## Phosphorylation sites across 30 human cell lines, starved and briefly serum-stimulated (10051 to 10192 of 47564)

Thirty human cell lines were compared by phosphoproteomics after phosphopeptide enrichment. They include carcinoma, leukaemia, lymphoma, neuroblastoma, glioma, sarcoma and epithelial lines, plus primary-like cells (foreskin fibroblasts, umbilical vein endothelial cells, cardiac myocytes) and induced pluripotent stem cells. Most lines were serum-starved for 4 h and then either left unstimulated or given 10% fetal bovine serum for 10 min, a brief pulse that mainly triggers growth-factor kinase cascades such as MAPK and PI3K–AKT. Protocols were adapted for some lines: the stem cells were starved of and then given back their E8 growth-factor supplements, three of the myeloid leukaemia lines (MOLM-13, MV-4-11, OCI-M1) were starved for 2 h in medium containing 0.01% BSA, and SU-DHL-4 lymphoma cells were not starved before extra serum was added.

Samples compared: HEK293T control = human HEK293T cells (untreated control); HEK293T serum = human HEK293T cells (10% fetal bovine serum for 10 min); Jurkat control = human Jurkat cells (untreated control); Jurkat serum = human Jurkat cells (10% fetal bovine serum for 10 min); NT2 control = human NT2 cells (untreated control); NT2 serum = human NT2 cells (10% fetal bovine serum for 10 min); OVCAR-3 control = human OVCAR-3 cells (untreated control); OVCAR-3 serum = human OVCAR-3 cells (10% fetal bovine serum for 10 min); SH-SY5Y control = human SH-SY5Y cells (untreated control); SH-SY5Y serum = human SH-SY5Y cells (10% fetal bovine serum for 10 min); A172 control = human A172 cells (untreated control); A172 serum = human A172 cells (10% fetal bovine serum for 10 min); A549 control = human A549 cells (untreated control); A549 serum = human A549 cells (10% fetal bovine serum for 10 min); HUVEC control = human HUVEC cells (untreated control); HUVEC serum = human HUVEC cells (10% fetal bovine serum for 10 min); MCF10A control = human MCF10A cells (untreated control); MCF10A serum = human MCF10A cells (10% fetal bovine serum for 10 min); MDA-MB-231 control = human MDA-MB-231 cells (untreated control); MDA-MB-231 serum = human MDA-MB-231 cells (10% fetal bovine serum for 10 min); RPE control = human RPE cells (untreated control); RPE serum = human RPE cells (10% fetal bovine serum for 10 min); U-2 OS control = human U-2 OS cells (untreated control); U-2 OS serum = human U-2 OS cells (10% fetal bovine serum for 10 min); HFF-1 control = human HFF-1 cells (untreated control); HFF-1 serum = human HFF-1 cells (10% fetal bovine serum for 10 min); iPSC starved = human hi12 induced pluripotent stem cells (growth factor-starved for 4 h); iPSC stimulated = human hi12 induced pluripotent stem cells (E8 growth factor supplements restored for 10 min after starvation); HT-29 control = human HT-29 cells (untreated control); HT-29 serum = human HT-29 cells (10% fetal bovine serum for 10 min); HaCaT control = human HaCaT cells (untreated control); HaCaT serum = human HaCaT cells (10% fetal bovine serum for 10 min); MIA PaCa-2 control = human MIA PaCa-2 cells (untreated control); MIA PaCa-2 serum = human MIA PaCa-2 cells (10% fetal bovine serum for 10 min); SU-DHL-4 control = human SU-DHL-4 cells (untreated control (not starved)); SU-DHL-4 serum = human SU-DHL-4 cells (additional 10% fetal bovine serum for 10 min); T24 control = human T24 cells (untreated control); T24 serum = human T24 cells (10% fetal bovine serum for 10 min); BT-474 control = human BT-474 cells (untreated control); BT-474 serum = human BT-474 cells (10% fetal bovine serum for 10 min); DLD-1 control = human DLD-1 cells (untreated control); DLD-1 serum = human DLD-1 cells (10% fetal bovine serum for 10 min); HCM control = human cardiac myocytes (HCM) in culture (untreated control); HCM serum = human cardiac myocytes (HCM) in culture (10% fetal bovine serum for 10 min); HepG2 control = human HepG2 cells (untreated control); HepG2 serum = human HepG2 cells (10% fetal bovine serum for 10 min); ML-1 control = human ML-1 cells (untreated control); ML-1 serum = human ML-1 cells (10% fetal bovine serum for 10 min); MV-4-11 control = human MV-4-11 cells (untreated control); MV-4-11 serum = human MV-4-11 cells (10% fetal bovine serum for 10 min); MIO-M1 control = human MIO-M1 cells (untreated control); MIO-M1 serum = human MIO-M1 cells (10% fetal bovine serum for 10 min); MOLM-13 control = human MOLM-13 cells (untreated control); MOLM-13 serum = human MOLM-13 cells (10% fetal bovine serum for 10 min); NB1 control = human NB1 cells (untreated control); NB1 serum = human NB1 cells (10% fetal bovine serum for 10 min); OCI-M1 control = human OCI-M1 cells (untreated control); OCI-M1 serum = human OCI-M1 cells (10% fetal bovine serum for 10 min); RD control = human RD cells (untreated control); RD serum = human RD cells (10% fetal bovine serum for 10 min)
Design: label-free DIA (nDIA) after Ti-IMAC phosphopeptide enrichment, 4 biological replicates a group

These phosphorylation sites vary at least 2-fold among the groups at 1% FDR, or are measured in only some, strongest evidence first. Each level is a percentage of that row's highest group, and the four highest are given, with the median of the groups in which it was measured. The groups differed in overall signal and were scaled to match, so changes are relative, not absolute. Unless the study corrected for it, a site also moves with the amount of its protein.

gene,residue,accession,levels
CEP170,S1165,Q5SW79,"SH-SY5Y control (100), A172 control (69), SH-SY5Y serum (65), NB1 control (59), median of 60 (21)"
PYCR1,S301,P32322,"HepG2 serum (100), HepG2 control (75), OCI-M1 control (66), OCI-M1 serum (56), median of 50 (12)"
C2CD3,S2132,Q4AC94,"A172 serum (100), A172 control (96), A549 control (66), A549 serum (55), median of 60 (29)"
RPAP1,S603,Q9BWH6,"NB1 serum (100), NB1 control (98), HepG2 serum (54), HepG2 control (48), median of 50 (17)"
PCNX3,S246,Q9H6A9,"HaCaT control (100), HaCaT serum (87), OVCAR-3 control (67), NT2 control (57), median of 48 (11)"
DYNC1LI1,S405,Q9Y6G9,"OVCAR-3 control (100), OVCAR-3 serum (87), MDA-MB-231 control (62), T24 control (52), median of 50 (14)"
PKP4,Y415,Q99569,"MCF10A control (100), MCF10A serum (63), DLD-1 control (27), DLD-1 serum (26), median of 24 (6)"
PPP1R13L,S53,Q8WUF5,"U-2 OS control (100), HaCaT control (79), MDA-MB-231 serum (71), HaCaT serum (71), median of 28 (13)"
BCL9,S885,O00512,"NB1 control (100), RD control (93), NB1 serum (87), RD serum (63), median of 38 (4)"
BUB1,S563,O43683,"iPSC stimulated (100), OCI-M1 control (76), U-2 OS serum (64), OCI-M1 serum (59), median of 52 (17)"
CHD8,T1398,Q9HCK8,"iPSC stimulated (100), BT-474 serum (90), iPSC starved (88), BT-474 control (86), median of 58 (20)"
PRKD3,T535,O94806,"HCM serum (100), SU-DHL-4 serum (72), SU-DHL-4 control (71), NB1 serum (56), median of 54 (14)"
ATP2B4,S1149,P23634,"HCM serum (100), HFF-1 serum (99), MIO-M1 serum (54), HFF-1 control (52), median of 26 (7)"
SETD1A,T1185,O15047,"iPSC starved (100), iPSC stimulated (72), NT2 control (69), HEK293T control (63), median of 60 (25)"
AAK1,S846,Q2M2I8,"A172 serum (100), HCM serum (94), A172 control (72), HFF-1 serum (56), median of 52 (10)"
MKI67,T525,P46013,"OVCAR-3 serum (100), OVCAR-3 control (96), NB1 control (83), DLD-1 serum (78), median of 50 (19)"
KIF23,S912,Q02241,"OVCAR-3 serum (100), A549 control (90), A549 serum (88), U-2 OS serum (81), median of 46 (31)"
CCDC88A,S1417,Q3V6T2,"HCM serum (100), HCM control (69), HFF-1 serum (59), MIO-M1 serum (55), median of 54 (15)"
MTCL1,S1514,Q9Y4B5,"HFF-1 control (100), A549 control (86), T24 control (85), A549 serum (80), median of 56 (11)"
ZMYND8,S523,Q9ULU4,"HaCaT serum (100), MV-4-11 control (42), MV-4-11 serum (33), T24 serum (28), median of 46 (8)"
SLC7A5,T45,Q01650,"HepG2 serum (100), HepG2 control (86), MCF10A control (45), MCF10A serum (38), median of 50 (7)"
PLEKHG4,S64,Q58EX7,"Jurkat control (100), Jurkat serum (94), NB1 serum (86), NB1 control (83), median of 38 (23)"
KIF11,S1033,P52732,"HaCaT serum (100), HEK293T serum (72), OVCAR-3 control (71), OVCAR-3 serum (66), median of 44 (29)"
SLC25A46,T45,Q96AG3,"NB1 control (100), BT-474 serum (94), NB1 serum (91), BT-474 control (88), median of 56 (16)"
SCAF1,T1001,Q9H7N4,"MOLM-13 control (100), U-2 OS serum (88), OCI-M1 serum (86), MOLM-13 serum (69), median of 60 (27)"
FAM169A,S526,Q9Y6X4,"HepG2 serum (100), HepG2 control (92), Jurkat serum (55), Jurkat control (47), median of 46 (9)"
SLK,S779,Q9H2G2,"MIA PaCa-2 serum (100), MIA PaCa-2 control (92), HaCaT serum (73), HaCaT control (54), median of 58 (9)"
PHC1,T918,P78364,"SH-SY5Y serum (100), SH-SY5Y control (83), U-2 OS control (45), U-2 OS serum (39), median of 36 (6)"
PKP3,S183,Q9Y446,"MCF10A control (100), HaCaT control (99), HaCaT serum (88), MCF10A serum (88), median of 26 (25)"
DENND2A,S504,Q9ULE3,"T24 serum (100), RD serum (100), MDA-MB-231 control (90), RD control (82), median of 24 (19)"
ALDH1A1,T337,P00352,"HFF-1 serum (100), MIA PaCa-2 serum (63), A549 serum (57), MIA PaCa-2 control (44), median of 14 (8)"
ISL2,S231,Q96A47,"SH-SY5Y control (100), SH-SY5Y serum (87), NB1 control (55), NB1 serum (55), median of 20 (4)"
BNC1,S989,Q01954,"MCF10A control (100), MCF10A serum (73), T24 control (62), T24 serum (48), median of 14 (27)"
CXCR4,S339,P61073,"SU-DHL-4 control (100), MOLM-13 serum (88), MOLM-13 control (80), SU-DHL-4 serum (62), median of 22 (2)"
RRP12,S66,Q5JTH9,"SU-DHL-4 control (100), SH-SY5Y serum (78), SU-DHL-4 serum (75), MOLM-13 serum (62), median of 54 (11)"
SHB,T508,Q15464,"HCM control (100), HT-29 serum (81), HepG2 control (72), MDA-MB-231 serum (71), median of 42 (21)"
COPE,S307,O14579,"MOLM-13 control (100), MOLM-13 serum (99), HUVEC control (64), HepG2 control (52), median of 44 (15)"
NEK1,S414,Q96PY6,"HCM control (100), HCM serum (85), HFF-1 control (58), HEK293T control (46), median of 32 (7)"
KHSRP,S274,Q92945,"SU-DHL-4 control (100), SU-DHL-4 serum (78), iPSC starved (41), MIA PaCa-2 serum (41), median of 52 (9)"
DDB2,S82,Q92466,"HaCaT control (100), HUVEC serum (47), HUVEC control (44), HaCaT serum (38), median of 36 (10)"
PCF11,S645,O94913,"DLD-1 serum (100), T24 serum (99), BT-474 serum (95), U-2 OS serum (93), median of 58 (14)"
TTC31,S278,Q49AM3,"NB1 control (100), A172 control (76), NB1 serum (74), iPSC starved (72), median of 50 (24)"
MATR3,S11,P43243,"SU-DHL-4 control (100), SU-DHL-4 serum (77), HT-29 serum (70), HT-29 control (60), median of 50 (22)"
MOB1A,S2,Q9H8S9,"HFF-1 serum (100), HCM control (92), HepG2 control (75), HFF-1 control (75), median of 60 (34)"
PLEKHG2,T1257,Q9H7P9,"OVCAR-3 control (100), OVCAR-3 serum (91), A172 control (42), A172 serum (41), median of 54 (7)"
CLCC1,T482,Q96S66,"OVCAR-3 control (100), OVCAR-3 serum (82), T24 serum (79), T24 control (64), median of 32 (29)"
BUB1,S596,O43683,"iPSC stimulated (100), Jurkat control (97), iPSC starved (85), DLD-1 serum (84), median of 60 (41)"
USP36,S713,Q9P275,"Jurkat control (100), DLD-1 serum (76), Jurkat serum (72), OVCAR-3 serum (48), median of 60 (15)"
TMEM259,T29,Q4ZIN3,"NB1 serum (100), NB1 control (79), RD control (45), RD serum (43), median of 58 (8)"
EPN3,S264,Q9H201,"BT-474 serum (100), BT-474 control (79), MCF10A control (32), MCF10A serum (22), median of 14 (8)"
AMOTL1,S793,Q8IY63,"BT-474 serum (100), BT-474 control (92), HaCaT control (78), HaCaT serum (67), median of 48 (19)"
GRIP2,S38,Q9C0E4,"NB1 serum (100), NB1 control (91), NT2 control (31), NT2 serum (26), median of 18 (3)"
NUSAP1,T182,Q9BXS6,"T24 control (100), HaCaT serum (94), NB1 control (86), HaCaT control (86), median of 52 (42)"
USP1,S67,O94782,"HEK293T control (100), HEK293T serum (93), MV-4-11 serum (84), MV-4-11 control (83), median of 50 (36)"
WNK2,S1889,Q9Y3S1,"HT-29 control (100), HT-29 serum (78), OVCAR-3 control (73), OVCAR-3 serum (71), median of 32 (12)"
BCAR1,S694,P56945,"MIO-M1 serum (100), MIO-M1 control (55), NB1 control (40), HUVEC control (36), median of 52 (9)"
HAUS6,S914,Q7Z4H7,"Jurkat control (100), HEK293T control (91), Jurkat serum (88), OVCAR-3 control (66), median of 36 (10)"
CENPN,S282,Q96H22,"MOLM-13 serum (100), T24 control (99), NT2 control (87), BT-474 serum (75), median of 58 (44)"
DLG5,S932,Q8TDM6,"ML-1 control (100), HCM control (95), BT-474 control (81), RPE control (76), median of 42 (11)"
KIF16B,S575,Q96L93,"BT-474 control (100), BT-474 serum (93), HepG2 control (48), HFF-1 control (40), median of 54 (14)"
PEX1,S1181,O43933,"HT-29 serum (100), HT-29 control (73), OVCAR-3 serum (61), HaCaT serum (52), median of 60 (5)"
POLR1E,S35,Q9GZS1,"OCI-M1 control (100), OCI-M1 serum (95), Jurkat control (87), Jurkat serum (86), median of 58 (24)"
NOP2,S675,P46087,"SU-DHL-4 control (100), SU-DHL-4 serum (69), MIA PaCa-2 control (52), MIA PaCa-2 serum (43), median of 40 (17)"
CEP95,S449,Q96GE4,"OVCAR-3 control (100), OVCAR-3 serum (91), HEK293T control (67), SH-SY5Y control (50), median of 52 (12)"
ZNF263,S178,O14978,"NT2 control (100), NT2 serum (87), iPSC stimulated (86), iPSC starved (82), median of 60 (14)"
AHCTF1,S1944,Q8WYP5,"MIA PaCa-2 serum (100), HaCaT control (98), MIA PaCa-2 control (95), HaCaT serum (86), median of 60 (17)"
SPAG9,S705,O60271,"MIA PaCa-2 serum (100), MIO-M1 serum (84), ML-1 serum (70), MDA-MB-231 serum (65), median of 60 (19)"
RBBP6,S1699,Q7Z6E9,"SU-DHL-4 control (100), MOLM-13 serum (35), MOLM-13 control (35), iPSC starved (31), median of 34 (4)"
MYO18A,S728,Q92614,"OVCAR-3 serum (100), OVCAR-3 control (93), A549 control (84), A549 serum (80), median of 56 (29)"
OCLN,S321,Q16625,"iPSC stimulated (100), iPSC starved (78), HaCaT serum (68), HT-29 serum (62), median of 26 (19)"
SPEN,S2481,Q96T58,"HEK293T control (100), HEK293T serum (59), SH-SY5Y control (38), NT2 control (27), median of 46 (10)"
TJP1,S1111,Q07157,"HCM serum (100), HCM control (84), HT-29 control (80), HFF-1 serum (65), median of 50 (16)"
RPL7,T17,P18124,"MOLM-13 serum (100), MOLM-13 control (93), RD serum (65), RD control (63), median of 60 (13)"
ITPR2,S1160,Q14571,"OCI-M1 serum (100), OCI-M1 control (79), SU-DHL-4 serum (66), HepG2 serum (55), median of 32 (7)"
RTN3,S229,O95197,"NB1 control (100), NB1 serum (83), OVCAR-3 control (51), iPSC stimulated (43), median of 36 (21)"
MAST1,S1413,Q9Y2H9,"NB1 serum (100), NB1 control (92), SH-SY5Y control (27), SH-SY5Y serum (24), median of 8 (3)"
SHB,S211,Q15464,"HCM control (100), RPE control (84), HUVEC control (47), HT-29 control (45), median of 38 (12)"
RALGAPA2,T715,Q2PPJ7,"OVCAR-3 control (100), OVCAR-3 serum (94), BT-474 control (77), HaCaT serum (77), median of 38 (15)"
RAVER1,S399,Q8IY67,"OCI-M1 control (100), OCI-M1 serum (50), SU-DHL-4 control (42), SU-DHL-4 serum (24), median of 36 (4)"
BOD1L1,S2128,Q8NFC6,"A549 serum (100), SH-SY5Y serum (84), MV-4-11 control (64), NB1 serum (60), median of 44 (26)"
RAPH1,T805,Q70E73,"ML-1 serum (100), HCM serum (96), RD serum (88), HFF-1 serum (84), median of 34 (11)"
RPS6KA4,S196,O75676,"MCF10A serum (100), MV-4-11 control (55), RPE serum (40), DLD-1 serum (35), median of 30 (11)"
FAM117B,S510,Q6P1L5,"MIA PaCa-2 serum (100), NT2 control (99), NT2 serum (95), HEK293T control (82), median of 38 (13)"
PCNT,S1653,O95613,"MCF10A control (100), MCF10A serum (78), MIA PaCa-2 serum (73), MIO-M1 serum (63), median of 60 (17)"
OSBPL11,T27,Q9BXB4,"T24 control (100), OVCAR-3 control (99), HEK293T control (89), HaCaT control (81), median of 54 (39)"
STRIP1,S788,Q5VSL9,"MOLM-13 control (100), MOLM-13 serum (77), HepG2 serum (51), HepG2 control (44), median of 32 (6)"
TMEM11,S13,P17152,"HaCaT serum (100), HT-29 serum (63), HaCaT control (54), HT-29 control (53), median of 26 (12)"
VAMP3,S58,Q15836,"HFF-1 control (100), HFF-1 serum (98), HUVEC serum (97), HUVEC control (95), median of 32 (40)"
RAPGEF2,S930,Q9Y4G8,"HFF-1 control (100), HUVEC control (100), HUVEC serum (85), HCM control (53), median of 46 (12)"
WDR62,T50,O43379,"MIA PaCa-2 serum (100), MIO-M1 serum (83), iPSC stimulated (80), A172 serum (74), median of 52 (7)"
TLN1,S2162,Q9Y490,"MIO-M1 serum (100), MIO-M1 control (94), RPE control (49), HCM control (39), median of 60 (5)"
CARMIL1,S1067,Q5VZK9,"iPSC starved (100), OVCAR-3 control (89), iPSC stimulated (88), HFF-1 serum (86), median of 42 (34)"
TBC1D9B,S1238,Q66K14,"HCM serum (100), HCM control (91), MCF10A serum (42), MIO-M1 serum (39), median of 34 (9)"
ANKS1A,S887,Q92625,"HepG2 serum (100), RD serum (96), BT-474 serum (83), iPSC starved (81), median of 60 (36)"
PITPNM1,S1237,O00562,"MCF10A serum (100), RPE serum (49), MCF10A control (27), HaCaT serum (25), median of 32 (6)"
FASTKD2,S160,Q9NYY8,"HepG2 control (100), HepG2 serum (94), MCF10A serum (40), RD serum (34), median of 30 (9)"
ABCC1,S921,P33527,"A549 control (100), MCF10A control (97), HUVEC control (80), HepG2 control (70), median of 44 (21)"
POTEF,S1068,A5A3E0,"HCM serum (100), MV-4-11 control (87), MV-4-11 serum (84), HFF-1 serum (76), median of 58 (20)"
CDAN1,S277,Q8IWY9,"HepG2 serum (100), HepG2 control (84), HFF-1 serum (69), ML-1 serum (66), median of 48 (16)"
DAB2IP,T935,Q5VWQ8,"HepG2 serum (100), HepG2 control (92), HaCaT control (82), ML-1 serum (80), median of 48 (11)"
BAHCC1,S2110,Q9P281,"MV-4-11 serum (100), MV-4-11 control (97), SH-SY5Y control (39), HEK293T control (39), median of 48 (14)"
TJAP1,S345,Q5JTD0,"NB1 control (100), MIO-M1 control (83), RD control (80), RD serum (78), median of 60 (27)"
CCDC88C,S239,Q9P219,"Jurkat control (100), Jurkat serum (98), BT-474 serum (97), BT-474 control (90), median of 38 (25)"
RBM15,S935,Q96T37,"OCI-M1 control (100), OCI-M1 serum (88), SU-DHL-4 control (73), SU-DHL-4 serum (58), median of 58 (14)"
RRP1B,S706,Q14684,"MIA PaCa-2 serum (100), DLD-1 serum (72), OCI-M1 serum (68), NT2 control (67), median of 60 (27)"
DYNC1LI1,T408,Q9Y6G9,"OVCAR-3 control (100), OVCAR-3 serum (87), MDA-MB-231 control (63), T24 control (53), median of 50 (14)"
PGK1,S399,P00558,"HT-29 serum (100), HT-29 control (92), HCM control (75), HCM serum (65), median of 50 (7)"
RRP1B,S579,Q14684,"MOLM-13 control (100), SU-DHL-4 serum (99), MOLM-13 serum (95), DLD-1 control (88), median of 44 (36)"
LIMK2,S191,P53671,"iPSC starved (100), Jurkat control (66), iPSC stimulated (60), Jurkat serum (59), median of 38 (6)"
KAT6B,S647,Q8WYB5,"OVCAR-3 control (100), OVCAR-3 serum (92), iPSC starved (64), NB1 serum (63), median of 54 (28)"
PAXX,S5,Q9BUH6,"ML-1 control (100), BT-474 control (85), MDA-MB-231 control (81), MOLM-13 control (64), median of 54 (22)"
DACT3,S520,Q96B18,"MIO-M1 control (100), HCM control (70), SH-SY5Y control (58), MV-4-11 control (54), median of 26 (16)"
POM121,S108,Q96HA1,"OCI-M1 control (100), OCI-M1 serum (97), MIO-M1 control (77), HEK293T control (72), median of 50 (31)"
KANSL3,S511 and/or S515,Q9P2N6,"SH-SY5Y control (100), SH-SY5Y serum (92), NB1 control (44), A549 control (44), median of 60 (11)"
NCOR1,T2399,O75376,"MV-4-11 serum (100), MV-4-11 control (84), MOLM-13 serum (45), MOLM-13 control (39), median of 36 (10)"
TMEM233,S7,B4DJY2,"ML-1 control (100), ML-1 serum (84), RD control (70), RD serum (69), median of 16 (14)"
HUWE1,S1084,Q7Z6Z7,"HaCaT serum (100), HaCaT control (89), SU-DHL-4 control (57), HEK293T serum (54), median of 60 (27)"
CCT6A,S205,P40227,"MIA PaCa-2 serum (100), MIA PaCa-2 control (86), SH-SY5Y control (64), Jurkat control (57), median of 60 (11)"
ZNF652,S204,Q9Y2D9,"BT-474 control (100), BT-474 serum (98), SU-DHL-4 serum (39), SU-DHL-4 control (39), median of 60 (14)"
MKI67,S308,P46013,"A549 control (100), A549 serum (96), U-2 OS serum (92), U-2 OS control (91), median of 60 (36)"
HAUS6,S507,Q7Z4H7,"HEK293T serum (100), Jurkat serum (95), HEK293T control (83), MOLM-13 serum (65), median of 50 (21)"
RRP1B,T647,Q14684,"iPSC stimulated (100), iPSC starved (74), NT2 control (65), DLD-1 control (62), median of 40 (14)"
PLEKHG4B,S1085,Q96PX9,"BT-474 control (100), BT-474 serum (64), NT2 control (29), NT2 serum (15), median of 14 (6)"
ANKRD17,S2067,O75179,"HEK293T control (100), iPSC starved (86), HEK293T serum (84), iPSC stimulated (79), median of 60 (39)"
ABI2,S242,Q9NYB9,"MIA PaCa-2 serum (100), ML-1 serum (91), SH-SY5Y serum (71), MIO-M1 serum (71), median of 56 (19)"
AHNAK,S2542,Q09666,"HaCaT serum (100), HaCaT control (93), OVCAR-3 control (47), OVCAR-3 serum (37), median of 16 (<1)"
EIF4ENIF1,T891,Q9NRA8,"A549 control (100), OVCAR-3 control (77), NB1 control (74), BT-474 control (65), median of 60 (10)"
GIT1,T491,Q9Y2X7,"HaCaT serum (100), HaCaT control (91), NB1 control (63), iPSC stimulated (61), median of 36 (14)"
U2AF2,S2,P26368,"Jurkat control (100), HEK293T control (47), T24 serum (42), HaCaT control (40), median of 58 (11)"
PECAM1,S700,P16284,"HUVEC control (100), HUVEC serum (98), MOLM-13 serum (2), MOLM-13 control (1), median of 10 (<1)"
RIOX1,S109,Q9H6W3,"Jurkat serum (100), MDA-MB-231 serum (99), MDA-MB-231 control (97), Jurkat control (89), median of 54 (23)"
OSBP,S382,P22059,"HUVEC serum (100), HFF-1 serum (98), HFF-1 control (95), A549 serum (91), median of 56 (46)"
TARS1,T657,P26639,"DLD-1 control (100), DLD-1 serum (78), RD control (63), RD serum (61), median of 60 (15)"
GART,S802,P22102,"HCM serum (100), HT-29 serum (46), MIO-M1 serum (39), HCM control (36), median of 60 (7)"
BCL9,T115,O00512,"MIA PaCa-2 control (100), SH-SY5Y control (89), OVCAR-3 control (81), NT2 control (66), median of 40 (10)"
CDC23,S578,Q9UJX2,"A549 serum (100), A549 control (90), SH-SY5Y control (89), T24 control (80), median of 56 (37)"
STK26,T328,Q9P289,"MCF10A serum (100), DLD-1 serum (99), DLD-1 control (92), HepG2 serum (86), median of 56 (36)"
ENAH,S508,Q8N8S7,"OVCAR-3 control (100), iPSC starved (98), iPSC stimulated (92), OVCAR-3 serum (89), median of 50 (17)"
AHNAK,S5195,Q09666,"HFF-1 serum (100), HFF-1 control (69), HCM control (61), HCM serum (39), median of 44 (10)"
RUNX1,S249,Q01196,"SU-DHL-4 serum (100), MV-4-11 serum (92), SU-DHL-4 control (88), MOLM-13 serum (87), median of 10 (79)"
NAA30,T117,Q147X3,"OVCAR-3 serum (100), OVCAR-3 control (76), MDA-MB-231 serum (64), MDA-MB-231 control (55), median of 44 (21)"
RAD51AP1,S139,Q96B01,"NT2 serum (100), NT2 control (92), MOLM-13 control (75), MOLM-13 serum (73), median of 50 (32)"